Retinal proteome of wild-type and rd10 mice with or without microglial heterozygous Tak1 deletion at postnatal day 18

Neural retinas were collected at postnatal day 18 from four groups of mice: normal C57BL/6J, Cx3cr1-CreER;Tak1 flox/+ mice given tamoxifen, and rd10 mice carrying the same alleles given either corn-oil vehicle or tamoxifen. rd10 mice carry a Pde6b mutation that causes rod photoreceptor degeneration, a model of retinitis pigmentosa. Tamoxifen, injected daily from postnatal day 11 for five days, activates CreER in Cx3cr1-expressing microglia and removes one copy of Tak1, a kinase that relays inflammatory signals to NF-κB and MAP kinase pathways.

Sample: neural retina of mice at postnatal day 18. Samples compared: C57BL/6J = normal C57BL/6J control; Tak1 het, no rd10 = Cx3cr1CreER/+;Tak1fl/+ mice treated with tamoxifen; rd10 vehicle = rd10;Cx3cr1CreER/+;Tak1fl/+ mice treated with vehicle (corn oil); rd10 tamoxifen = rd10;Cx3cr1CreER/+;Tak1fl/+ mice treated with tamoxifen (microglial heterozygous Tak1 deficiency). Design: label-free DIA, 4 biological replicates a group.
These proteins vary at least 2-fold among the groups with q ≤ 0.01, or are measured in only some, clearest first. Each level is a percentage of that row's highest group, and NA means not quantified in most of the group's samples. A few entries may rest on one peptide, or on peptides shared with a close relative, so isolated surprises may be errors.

- Delta(24)-sterol reductase (Dhcr24) [Q8VCH6]  C57BL/6J = 26, Tak1 het, no rd10 = 100, rd10 vehicle = 34, rd10 tamoxifen = 89
- Alpha-2-macroglobulin-P (A2m) [Q6GQT1]  C57BL/6J = 17, Tak1 het, no rd10 = NA, rd10 vehicle = 100, rd10 tamoxifen = NA
- Glial fibrillary acidic protein (Gfap) [P03995]  C57BL/6J = 15, Tak1 het, no rd10 = 23, rd10 vehicle = 100, rd10 tamoxifen = 40
- H-2 class I histocompatibility antigen, D-B alpha chain (H2-D1) [P01899]  C57BL/6J = 14, Tak1 het, no rd10 = 39, rd10 vehicle = 100, rd10 tamoxifen = 41
- Retinal rod rhodopsin-sensitive cGMP 3',5'-cyclic phosphodiesterase subunit gamma (Pde6g) [P09174]  C57BL/6J = 100, Tak1 het, no rd10 = 80, rd10 vehicle = 21, rd10 tamoxifen = 31
- Rod cGMP-specific 3',5'-cyclic phosphodiesterase subunit alpha (Pde6a) [P27664]  C57BL/6J = 100, Tak1 het, no rd10 = 87, rd10 vehicle = 27, rd10 tamoxifen = 30
- Rod cGMP-specific 3',5'-cyclic phosphodiesterase subunit beta (Pde6b) [P23440]  C57BL/6J = 100, Tak1 het, no rd10 = 89, rd10 vehicle = 28, rd10 tamoxifen = 32
- Collagen alpha-1(II) chain (Col2a1) [P28481]  C57BL/6J = 98, Tak1 het, no rd10 = 100, rd10 vehicle = 12, rd10 tamoxifen = 77
- Gamma-aminobutyric acid receptor subunit alpha-2 (Gabra2) [P26048]  C57BL/6J = 33, Tak1 het, no rd10 = 35, rd10 vehicle = 100, rd10 tamoxifen = 86
- Ganglioside GM2 activator (Gm2a) [Q60648]  C57BL/6J = 83, Tak1 het, no rd10 = 34, rd10 vehicle = 100, rd10 tamoxifen = 38
- Ubiquitin-like protein ISG15 (Isg15) [Q64339]  C57BL/6J = 16, Tak1 het, no rd10 = 43, rd10 vehicle = 100, rd10 tamoxifen = 62
- Collagen alpha-2(IX) chain (Col9a2) [Q07643]  C57BL/6J = 100, Tak1 het, no rd10 = 99, rd10 vehicle = 23, rd10 tamoxifen = 70
- H-2 class I histocompatibility antigen, K-B alpha chain (H2-K1) [P01901]  C57BL/6J = 22, Tak1 het, no rd10 = 38, rd10 vehicle = 100, rd10 tamoxifen = 44
- Aryl-hydrocarbon-interacting protein-like 1 (Aipl1) [Q924K1]  C57BL/6J = 56, Tak1 het, no rd10 = 42, rd10 vehicle = 100, rd10 tamoxifen = 89
- 5-hydroxymethyl-dUMP N-hydrolase (Dnph1) [Q80VJ3]  C57BL/6J = 100, Tak1 het, no rd10 = 42, rd10 vehicle = 83, rd10 tamoxifen = 90
- Signal transducer and activator of transcription 1 (Stat1) [P42225]  C57BL/6J = 28, Tak1 het, no rd10 = 50, rd10 vehicle = 100, rd10 tamoxifen = 75
- Receptor-type tyrosine-protein phosphatase C (Ptprc) [P06800]  C57BL/6J = 37, Tak1 het, no rd10 = 42, rd10 vehicle = 100, rd10 tamoxifen = 59
- BH3-interacting domain death agonist (Bid) [P70444]  C57BL/6J = 63, Tak1 het, no rd10 = 43, rd10 vehicle = 100, rd10 tamoxifen = 85
- Secretory phospholipase A2 receptor (Pla2r1) [Q62028]  C57BL/6J = 100, Tak1 het, no rd10 = 76, rd10 vehicle = 82, rd10 tamoxifen = 45
- Methanethiol oxidase (Selenbp1) [P17563]  C57BL/6J = 61, Tak1 het, no rd10 = 90, rd10 vehicle = 47, rd10 tamoxifen = 100
- Protein S100-A4 (S100a4) [P07091]  C57BL/6J = 40, Tak1 het, no rd10 = 47, rd10 vehicle = 100, rd10 tamoxifen = 92
- Putative lipid scramblase CLPTM1 (Clptm1) [Q8VBZ3]  C57BL/6J = 100, Tak1 het, no rd10 = 41, rd10 vehicle = 41, rd10 tamoxifen = 47
- Clusterin (Clu) [Q06890]  C57BL/6J = 47, Tak1 het, no rd10 = 57, rd10 vehicle = 100, rd10 tamoxifen = 71
- Guanylyl cyclase-activating protein 2 (Guca1b) [Q8VBV8]  C57BL/6J = 100, Tak1 het, no rd10 = 47, rd10 vehicle = 80, rd10 tamoxifen = 98
- Protein-glutamine gamma-glutamyltransferase 2 (Tgm2) [P21981]  C57BL/6J = 48, Tak1 het, no rd10 = 68, rd10 vehicle = 100, rd10 tamoxifen = 42
- Ethanolamine-phosphate phospho-lyase (Etnppl) [Q8BWU8]  C57BL/6J = 42, Tak1 het, no rd10 = 50, rd10 vehicle = 60, rd10 tamoxifen = 100
- CD44 antigen (Cd44) [P15379]  C57BL/6J = 46, Tak1 het, no rd10 = 55, rd10 vehicle = 100, rd10 tamoxifen = 66
- Protein mono-ADP-ribosyltransferase PARP3 (Parp3) [Q3ULW8]  C57BL/6J = 45, Tak1 het, no rd10 = 57, rd10 vehicle = 100, rd10 tamoxifen = 69
- Beta-hexosaminidase subunit beta (Hexb) [P20060]  C57BL/6J = 47, Tak1 het, no rd10 = 57, rd10 vehicle = 100, rd10 tamoxifen = 58
- Hemoglobin subunit alpha (Hba) [P01942]  C57BL/6J = 42, Tak1 het, no rd10 = 79, rd10 vehicle = 54, rd10 tamoxifen = 100
- FYVE and coiled-coil domain-containing protein 1 (Fyco1) [Q8VDC1]  C57BL/6J = 100, Tak1 het, no rd10 = 54, rd10 vehicle = 49, rd10 tamoxifen = 53
- Heme-binding protein 1 (Hebp1) [Q9R257]  C57BL/6J = NA, Tak1 het, no rd10 = 100, rd10 vehicle = 48, rd10 tamoxifen = NA
- Zinc finger CCCH domain-containing protein 3 (Zc3h3) [Q8CHP0]  C57BL/6J = 100, Tak1 het, no rd10 = 84, rd10 vehicle = 49, rd10 tamoxifen = 81

Rod PDE6 subunits (Pde6a, Pde6b, Pde6g) are lowest in both rd10 groups, while glial and immune markers such as Gfap, MHC class I chains, Stat1, Isg15 and Ptprc peak in vehicle-treated rd10 retinas and are intermediate after tamoxifen. Dhcr24 is highest in the two tamoxifen-treated groups whatever the rd10 status, which may reflect tamoxifen's own effects on sterol synthesis rather than Tak1 loss. Vitreous collagens (Col2a1, Col9a2) vary between groups and likely reflect dissection rather than retinal biology.